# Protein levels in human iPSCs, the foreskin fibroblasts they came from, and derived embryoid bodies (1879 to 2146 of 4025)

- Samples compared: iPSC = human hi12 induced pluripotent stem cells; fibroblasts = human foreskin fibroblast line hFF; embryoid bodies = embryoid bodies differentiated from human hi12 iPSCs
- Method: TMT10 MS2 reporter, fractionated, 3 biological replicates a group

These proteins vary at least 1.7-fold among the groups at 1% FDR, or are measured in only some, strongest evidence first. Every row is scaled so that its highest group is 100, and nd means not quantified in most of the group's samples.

ARMCX2: iPSC = 100, fibroblasts = 41, embryoid bodies = 61; SNRPD3: iPSC = 78, fibroblasts = 41, embryoid bodies = 100; POLR3A: iPSC = 100, fibroblasts = 43, embryoid bodies = 77; HJURP: iPSC = 94, fibroblasts = 29, embryoid bodies = 100; NASP: iPSC = 90, fibroblasts = 19, embryoid bodies = 100; NOP53: iPSC = 100, fibroblasts = 39, embryoid bodies = 86; PDF: iPSC = 100, fibroblasts = 36, embryoid bodies = 60; UCK2: iPSC = 100, fibroblasts = 39, embryoid bodies = 72; MIDEAS: iPSC = 36, fibroblasts = 100, embryoid bodies = 87; MT-CO2: iPSC = 37, fibroblasts = 100, embryoid bodies = 67; NIN: iPSC = 35, fibroblasts = 100, embryoid bodies = 65; MBD3: iPSC = 72, fibroblasts = 40, embryoid bodies = 100; WDCP: iPSC = 100, fibroblasts = 42, embryoid bodies = 81; CCN2: iPSC = 42, fibroblasts = 100, embryoid bodies = 74; RAB14: iPSC = 39, fibroblasts = 100, embryoid bodies = 43; TCF7L2: iPSC = 100, fibroblasts = 33, embryoid bodies = 61; FAM177A1: iPSC = 40, fibroblasts = 100, embryoid bodies = 22; KIF2A: iPSC = 93, fibroblasts = 45, embryoid bodies = 100; ZNF511: iPSC = 82, fibroblasts = 12, embryoid bodies = 100; CPSF6: iPSC = 76, fibroblasts = 45, embryoid bodies = 100; SIL1: iPSC = 42, fibroblasts = 100, embryoid bodies = 46; COX19: iPSC = 24, fibroblasts = 100, embryoid bodies = 35; USP42: iPSC = 79, fibroblasts = 30, embryoid bodies = 100; METTL16: iPSC = 96, fibroblasts = 37, embryoid bodies = 100; SLC12A4: iPSC = 45, fibroblasts = 100, embryoid bodies = 44; DDX5: iPSC = 96, fibroblasts = 45, embryoid bodies = 100; LRRC59: iPSC = 44, fibroblasts = 100, embryoid bodies = 44; TYMP: iPSC = 20, fibroblasts = 100, embryoid bodies = 18; RAB31: iPSC = 39, fibroblasts = 100, embryoid bodies = 51; ABRAXAS1: iPSC = 90, fibroblasts = 41, embryoid bodies = 100.
GIPC1: iPSC = 40, fibroblasts = 100, embryoid bodies = 39; LMO4: iPSC = 84, fibroblasts = 35, embryoid bodies = 100; PDZD4: iPSC = 100, fibroblasts = 29, embryoid bodies = 39; GPAT3: iPSC = 75, fibroblasts = 100, embryoid bodies = 34; ZWINT: iPSC = 100, fibroblasts = 39, embryoid bodies = 80; PFAS: iPSC = 100, fibroblasts = 46, embryoid bodies = 82; COA1: iPSC = 100, fibroblasts = 33, embryoid bodies = 67; TUT4: iPSC = 69, fibroblasts = 41, embryoid bodies = 100; SPTLC2: iPSC = 63, fibroblasts = 100, embryoid bodies = 35; USF1: iPSC = 83, fibroblasts = 38, embryoid bodies = 100; BMP2K: iPSC = 44, fibroblasts = 100, embryoid bodies = 33; LRRC8E: iPSC = 38, fibroblasts = 100, embryoid bodies = 19; PMM1: iPSC = 31, fibroblasts = 100, embryoid bodies = 34; KCTD15: iPSC = 68, fibroblasts = 39, embryoid bodies = 100; HEG1: iPSC = 39, fibroblasts = 100, embryoid bodies = 44; COX6B1: iPSC = 42, fibroblasts = 100, embryoid bodies = 69; ABCC5: iPSC = 100, fibroblasts = 37, embryoid bodies = 68; TNFRSF10D: iPSC = 39, fibroblasts = 100, embryoid bodies = 44; HDLBP: iPSC = 45, fibroblasts = 100, embryoid bodies = 45; CUL4B: iPSC = 36, fibroblasts = 100, embryoid bodies = 39; VPS35: iPSC = 40, fibroblasts = 100, embryoid bodies = 44; PURB: iPSC = 41, fibroblasts = 100, embryoid bodies = 54; SMARCB1: iPSC = 62, fibroblasts = 37, embryoid bodies = 100; CDK2AP1/CDK2AP2: iPSC = 75, fibroblasts = 39, embryoid bodies = 100; EFHD2: iPSC = 32, fibroblasts = 100, embryoid bodies = 41; METTL26: iPSC = 56, fibroblasts = 100, embryoid bodies = 43; DECR2: iPSC = 38, fibroblasts = 100, embryoid bodies = 38; ZMAT2: iPSC = 81, fibroblasts = 43, embryoid bodies = 100; KHDC4: iPSC = 79, fibroblasts = 42, embryoid bodies = 100; POLR1E: iPSC = 100, fibroblasts = 40, embryoid bodies = 75.
GCLM: iPSC = 53, fibroblasts = 100, embryoid bodies = 42; SSH3: iPSC = 46, fibroblasts = 100, embryoid bodies = 37; RMDN1: iPSC = 47, fibroblasts = 100, embryoid bodies = 39; SLC25A13: iPSC = 95, fibroblasts = 43, embryoid bodies = 100; KIRREL1: iPSC = 31, fibroblasts = 100, embryoid bodies = 43; BLOC1S6: iPSC = 37, fibroblasts = 100, embryoid bodies = 40; NUMBL: iPSC = 46, fibroblasts = 100, embryoid bodies = 39; TRIM21: iPSC = 63, fibroblasts = 100, embryoid bodies = 36; ITGA1: iPSC = 32, fibroblasts = 100, embryoid bodies = 40; DNMT1: iPSC = 90, fibroblasts = 47, embryoid bodies = 100; WASH2P/WASH3P/WASH6P/…: iPSC = 38, fibroblasts = 100, embryoid bodies = 47; RPL22L1: iPSC = 100, fibroblasts = 67, embryoid bodies = 31; IGF2BP3: iPSC = 100, fibroblasts = 46, embryoid bodies = 87; HNRNPM: iPSC = 86, fibroblasts = 45, embryoid bodies = 100; PLSCR3: iPSC = 35, fibroblasts = 100, embryoid bodies = 36; ATOX1: iPSC = 29, fibroblasts = 100, embryoid bodies = 28; TCIRG1: iPSC = 18, fibroblasts = 100, embryoid bodies = 15; DUSP3: iPSC = 32, fibroblasts = 100, embryoid bodies = 55; HAUS1: iPSC = 97, fibroblasts = 36, embryoid bodies = 100; SLC25A29: iPSC = 100, fibroblasts = 35, embryoid bodies = 94; CTBP2: iPSC = 100, fibroblasts = 40, embryoid bodies = 73; ZNF292: iPSC = 68, fibroblasts = 43, embryoid bodies = 100; SDF4: iPSC = 47, fibroblasts = 100, embryoid bodies = 41; FAM83D: iPSC = 100, fibroblasts = 33, embryoid bodies = 67; TYRO3: iPSC = 100, fibroblasts = 26, embryoid bodies = 27; CYB5R1: iPSC = 25, fibroblasts = 100, embryoid bodies = 36; TYMS: iPSC = 42, fibroblasts = 45, embryoid bodies = 100; DLG3: iPSC = 100, fibroblasts = 36, embryoid bodies = 79; TIMM13: iPSC = 100, fibroblasts = 40, embryoid bodies = 70; UNC5B: iPSC = 62, fibroblasts = 100, embryoid bodies = 34.
SNAPC4: iPSC = 99, fibroblasts = 36, embryoid bodies = 100; PEAK1: iPSC = 40, fibroblasts = 100, embryoid bodies = 39; DUT: iPSC = 100, fibroblasts = 38, embryoid bodies = 57; AGPAT4: iPSC = 51, fibroblasts = 36, embryoid bodies = 100; VPS50: iPSC = 40, fibroblasts = 100, embryoid bodies = 41; SEC61A1: iPSC = 43, fibroblasts = 100, embryoid bodies = 37; RABGEF1: iPSC = 44, fibroblasts = 100, embryoid bodies = 45; ATAD2: iPSC = 49, fibroblasts = 43, embryoid bodies = 100; IFT122: iPSC = 39, fibroblasts = 17, embryoid bodies = 100; EXOC1: iPSC = 45, fibroblasts = 100, embryoid bodies = 45; FAM111B: iPSC = 100, fibroblasts = 45, embryoid bodies = 97; ING1: iPSC = 89, fibroblasts = 33, embryoid bodies = 100; PPP1R12A: iPSC = 52, fibroblasts = 100, embryoid bodies = 41; MASTL: iPSC = 99, fibroblasts = 45, embryoid bodies = 100; NBAS: iPSC = 46, fibroblasts = 100, embryoid bodies = 55; INA: iPSC = 64, fibroblasts = 43, embryoid bodies = 100; ERLIN1: iPSC = 43, fibroblasts = 100, embryoid bodies = 49; GLTP: iPSC = 49, fibroblasts = 100, embryoid bodies = 33; PALS2: iPSC = 100, fibroblasts = 45, embryoid bodies = 66; PNISR: iPSC = 86, fibroblasts = 43, embryoid bodies = 100; CPAP: iPSC = 100, fibroblasts = 35, embryoid bodies = 88; TMF1: iPSC = 49, fibroblasts = 100, embryoid bodies = 45; TGS1: iPSC = 100, fibroblasts = 34, embryoid bodies = 83; UBR7: iPSC = 74, fibroblasts = 40, embryoid bodies = 100; SNAPC3: iPSC = 100, fibroblasts = 36, embryoid bodies = 87; FEN1: iPSC = 66, fibroblasts = 43, embryoid bodies = 100; WDR75: iPSC = 100, fibroblasts = 37, embryoid bodies = 57; CBFA2T2: iPSC = 100, fibroblasts = 39, embryoid bodies = 77; POFUT1: iPSC = 42, fibroblasts = 100, embryoid bodies = 56; MICAL3: iPSC = 33, fibroblasts = 100, embryoid bodies = 42.
LZIC: iPSC = 30, fibroblasts = 100, embryoid bodies = 47; HOMER1: iPSC = 100, fibroblasts = 32, embryoid bodies = 84; H1-3: iPSC = 54, fibroblasts = 43, embryoid bodies = 100; UBE2G1: iPSC = 100, fibroblasts = 42, embryoid bodies = 68; NIPSNAP1: iPSC = 72, fibroblasts = 44, embryoid bodies = 100; ZFYVE21: iPSC = 50, fibroblasts = 100, embryoid bodies = 36; KCNAB2: iPSC = 33, fibroblasts = 100, embryoid bodies = 52; CDKAL1: iPSC = 100, fibroblasts = 43, embryoid bodies = 81; PDCD4: iPSC = 46, fibroblasts = 98, embryoid bodies = 100; MGST1: iPSC = 100, fibroblasts = 90, embryoid bodies = 41; TBC1D23: iPSC = 35, fibroblasts = 100, embryoid bodies = 50; DZIP3: iPSC = 100, fibroblasts = 40, embryoid bodies = 49; AGPAT5: iPSC = 100, fibroblasts = 41, embryoid bodies = 61; ERP44: iPSC = 44, fibroblasts = 100, embryoid bodies = 49; RRAGC: iPSC = 33, fibroblasts = 100, embryoid bodies = 30; DLGAP5: iPSC = 100, fibroblasts = 43, embryoid bodies = 77; GALNS: iPSC = 40, fibroblasts = 100, embryoid bodies = 57; COX7A2: iPSC = 35, fibroblasts = 100, embryoid bodies = 87; NUCB1: iPSC = 57, fibroblasts = 100, embryoid bodies = 46; GTSE1: iPSC = 99, fibroblasts = 32, embryoid bodies = 100; QNG1: iPSC = 58, fibroblasts = 100, embryoid bodies = 39; LRRC8C: iPSC = 37, fibroblasts = 100, embryoid bodies = 33; BLVRB: iPSC = 46, fibroblasts = 100, embryoid bodies = 44; DDAH2: iPSC = 31, fibroblasts = 45, embryoid bodies = 100; GGH: iPSC = 35, fibroblasts = 100, embryoid bodies = 53; SGTB: iPSC = 32, fibroblasts = 100, embryoid bodies = 30; EPB41L4B: iPSC = 100, fibroblasts = 27, embryoid bodies = 40; JUP: iPSC = 100, fibroblasts = 39, embryoid bodies = 81; DOCK1: iPSC = 39, fibroblasts = 100, embryoid bodies = 58; DNASE2: iPSC = 36, fibroblasts = 100, embryoid bodies = 53.
SCD: iPSC = 100, fibroblasts = 23, embryoid bodies = 49; LRP2: iPSC = 37, fibroblasts = 26, embryoid bodies = 100; CPE: iPSC = 17, fibroblasts = 98, embryoid bodies = 100; LARP7: iPSC = 43, fibroblasts = 82, embryoid bodies = 100; ROCK2: iPSC = 47, fibroblasts = 100, embryoid bodies = 55; CD99L2: iPSC = 26, fibroblasts = 100, embryoid bodies = 27; EHMT2: iPSC = 91, fibroblasts = 48, embryoid bodies = 100; GPX8: iPSC = 50, fibroblasts = 100, embryoid bodies = 43; BAZ2A: iPSC = 100, fibroblasts = 44, embryoid bodies = 100; CPVL: iPSC = 80, fibroblasts = 34, embryoid bodies = 100; GJA1: iPSC = 100, fibroblasts = 45, embryoid bodies = 90; PHLDB2: iPSC = 45, fibroblasts = 100, embryoid bodies = 50; STT3A: iPSC = 55, fibroblasts = 100, embryoid bodies = 44; SAP130: iPSC = 79, fibroblasts = 40, embryoid bodies = 100; GFPT2: iPSC = 100, fibroblasts = 30, embryoid bodies = 43; ACBD3: iPSC = 47, fibroblasts = 100, embryoid bodies = 39; WDFY1: iPSC = 47, fibroblasts = 100, embryoid bodies = 39; TCEAL8: iPSC = 100, fibroblasts = 26, embryoid bodies = 24; CDC42BPA: iPSC = 44, fibroblasts = 100, embryoid bodies = 41; DCTN3: iPSC = 39, fibroblasts = 100, embryoid bodies = 52; NAV2: iPSC = 80, fibroblasts = 40, embryoid bodies = 100; CDK5RAP3: iPSC = 43, fibroblasts = 100, embryoid bodies = 49; PNMA8A: iPSC = 86, fibroblasts = 35, embryoid bodies = 100; ARMC6: iPSC = 100, fibroblasts = 46, embryoid bodies = 71; TOP3A: iPSC = 87, fibroblasts = 43, embryoid bodies = 100; TACC1: iPSC = 38, fibroblasts = 100, embryoid bodies = 48; PPFIBP1: iPSC = 42, fibroblasts = 100, embryoid bodies = 61; GINS2: iPSC = 96, fibroblasts = 42, embryoid bodies = 100; STX2: iPSC = 42, fibroblasts = 100, embryoid bodies = 45; CLCN3: iPSC = 34, fibroblasts = 100, embryoid bodies = 40.
DHX15: iPSC = 100, fibroblasts = 47, embryoid bodies = 92; PDGFRA: iPSC = 22, fibroblasts = 100, embryoid bodies = 18; DHRS4: iPSC = 46, fibroblasts = 100, embryoid bodies = 43; SNX29: iPSC = 30, fibroblasts = 100, embryoid bodies = 35; TMCO3: iPSC = 31, fibroblasts = 100, embryoid bodies = 35; USP15: iPSC = 53, fibroblasts = 100, embryoid bodies = 46; RAB35: iPSC = 52, fibroblasts = 100, embryoid bodies = 39; RAB22A: iPSC = 29, fibroblasts = 100, embryoid bodies = 35; GCSH: iPSC = 100, fibroblasts = 40, embryoid bodies = 99; MTMR10: iPSC = 49, fibroblasts = 100, embryoid bodies = 38; TRA2A: iPSC = 65, fibroblasts = 39, embryoid bodies = 100; SVBP: iPSC = 85, fibroblasts = 42, embryoid bodies = 100; TUBA4A: iPSC = 100, fibroblasts = 48, embryoid bodies = 33; FKBP14: iPSC = 41, fibroblasts = 100, embryoid bodies = 44; MAPK3: iPSC = 45, fibroblasts = 100, embryoid bodies = 50; NPC2: iPSC = 44, fibroblasts = 100, embryoid bodies = 63; STING1: iPSC = nd, fibroblasts = 100, embryoid bodies = 20; YKT6: iPSC = 49, fibroblasts = 100, embryoid bodies = 41; YEATS4: iPSC = 90, fibroblasts = 44, embryoid bodies = 100; ACBD5: iPSC = 39, fibroblasts = 100, embryoid bodies = 44; MAGED2: iPSC = 75, fibroblasts = 46, embryoid bodies = 100; TKFC: iPSC = 46, fibroblasts = 51, embryoid bodies = 100; OBI1: iPSC = 52, fibroblasts = 46, embryoid bodies = 100; NLN: iPSC = 100, fibroblasts = 45, embryoid bodies = 47; IQCB1: iPSC = 100, fibroblasts = 39, embryoid bodies = 86; ZNF768: iPSC = 55, fibroblasts = 34, embryoid bodies = 100; DIDO1: iPSC = 100, fibroblasts = 46, embryoid bodies = 80; CFDP1: iPSC = 59, fibroblasts = 42, embryoid bodies = 100; TPD52L2: iPSC = 36, fibroblasts = 100, embryoid bodies = 30; GNB4: iPSC = 44, fibroblasts = 100, embryoid bodies = 65.
MCM5: iPSC = 100, fibroblasts = 36, embryoid bodies = 85; GEMIN2: iPSC = 100, fibroblasts = 42, embryoid bodies = 84; LIMS2: iPSC = 32, fibroblasts = 100, embryoid bodies = 38; ACYP2: iPSC = 37, fibroblasts = 100, embryoid bodies = 47; DPP8: iPSC = 28, fibroblasts = 100, embryoid bodies = 31; KBTBD7: iPSC = 100, fibroblasts = 26, embryoid bodies = 60; TRMT10C: iPSC = 100, fibroblasts = 47, embryoid bodies = 82; ZNF616: iPSC = 93, fibroblasts = 36, embryoid bodies = 100; TWSG1: iPSC = 44, fibroblasts = 100, embryoid bodies = 53; SLC27A1: iPSC = 29, fibroblasts = 100, embryoid bodies = 58; P2RX4: iPSC = 25, fibroblasts = 100, embryoid bodies = 53; ZNF845/ZNF701: iPSC = 100, fibroblasts = 44, embryoid bodies = 80; WBP2: iPSC = 67, fibroblasts = 100, embryoid bodies = 36; RFC1: iPSC = 90, fibroblasts = 44, embryoid bodies = 100; GDI1: iPSC = 39, fibroblasts = 100, embryoid bodies = 65; VPS53: iPSC = 34, fibroblasts = 100, embryoid bodies = 40; PTPN23: iPSC = 54, fibroblasts = 100, embryoid bodies = 47; RNF170: iPSC = 30, fibroblasts = 90, embryoid bodies = 100; LMBRD2: iPSC = 36, fibroblasts = 100, embryoid bodies = 48; LAMTOR3: iPSC = 35, fibroblasts = 100, embryoid bodies = 42; UPF3B: iPSC = 99, fibroblasts = 44, embryoid bodies = 100; SELENOM: iPSC = 31, fibroblasts = 100, embryoid bodies = 34; GPRASP2: iPSC = 100, fibroblasts = 41, embryoid bodies = 81; TSC22D1: iPSC = 43, fibroblasts = 100, embryoid bodies = 52; DPYSL3: iPSC = 79, fibroblasts = 45, embryoid bodies = 100; SH3D19: iPSC = 54, fibroblasts = 100, embryoid bodies = 44; VASP: iPSC = 67, fibroblasts = 100, embryoid bodies = 41; PDIA5: iPSC = 43, fibroblasts = 100, embryoid bodies = 44; EML1: iPSC = 39, fibroblasts = 100, embryoid bodies = 84; RPAIN: iPSC = 90, fibroblasts = 39, embryoid bodies = 100.
CARS2: iPSC = 42, fibroblasts = 100, embryoid bodies = 44; EXOC3: iPSC = 50, fibroblasts = 100, embryoid bodies = 47; PLEKHB2: iPSC = 39, fibroblasts = 100, embryoid bodies = 37; GK/GK3: iPSC = 48, fibroblasts = 100, embryoid bodies = 34; SEPTIN11: iPSC = 34, fibroblasts = 100, embryoid bodies = 58; COIL: iPSC = 100, fibroblasts = 46, embryoid bodies = 94; TRAF4: iPSC = 100, fibroblasts = 34, embryoid bodies = 83; APMAP: iPSC = 46, fibroblasts = 100, embryoid bodies = 56; ERC1: iPSC = 46, fibroblasts = 100, embryoid bodies = 52; ZNHIT6: iPSC = 100, fibroblasts = 43, embryoid bodies = 74; STK17B: iPSC = 35, fibroblasts = 100, embryoid bodies = 45; TCEAL1: iPSC = 36, fibroblasts = 100, embryoid bodies = 39; PLD3: iPSC = 84, fibroblasts = 40, embryoid bodies = 100; SAP30: iPSC = 75, fibroblasts = 43, embryoid bodies = 100; FECH: iPSC = 63, fibroblasts = 100, embryoid bodies = 42; ATP6V1A: iPSC = 62, fibroblasts = 100, embryoid bodies = 44; ZFP91: iPSC = 31, fibroblasts = 100, embryoid bodies = 87; AZI2: iPSC = 37, fibroblasts = 100, embryoid bodies = 43; RETSAT: iPSC = 40, fibroblasts = 100, embryoid bodies = 36; FAM91A1: iPSC = 45, fibroblasts = 100, embryoid bodies = 50; GALK2: iPSC = 41, fibroblasts = 100, embryoid bodies = 41; TEX2: iPSC = 44, fibroblasts = 100, embryoid bodies = 47; ANGEL2: iPSC = 93, fibroblasts = 40, embryoid bodies = 100; COPE: iPSC = 47, fibroblasts = 100, embryoid bodies = 45; PXN: iPSC = 59, fibroblasts = 100, embryoid bodies = 42; KHDRBS3: iPSC = 43, fibroblasts = 61, embryoid bodies = 100; PIK3R1: iPSC = 38, fibroblasts = 100, embryoid bodies = 45; CLUH: iPSC = 100, fibroblasts = 50, embryoid bodies = 49.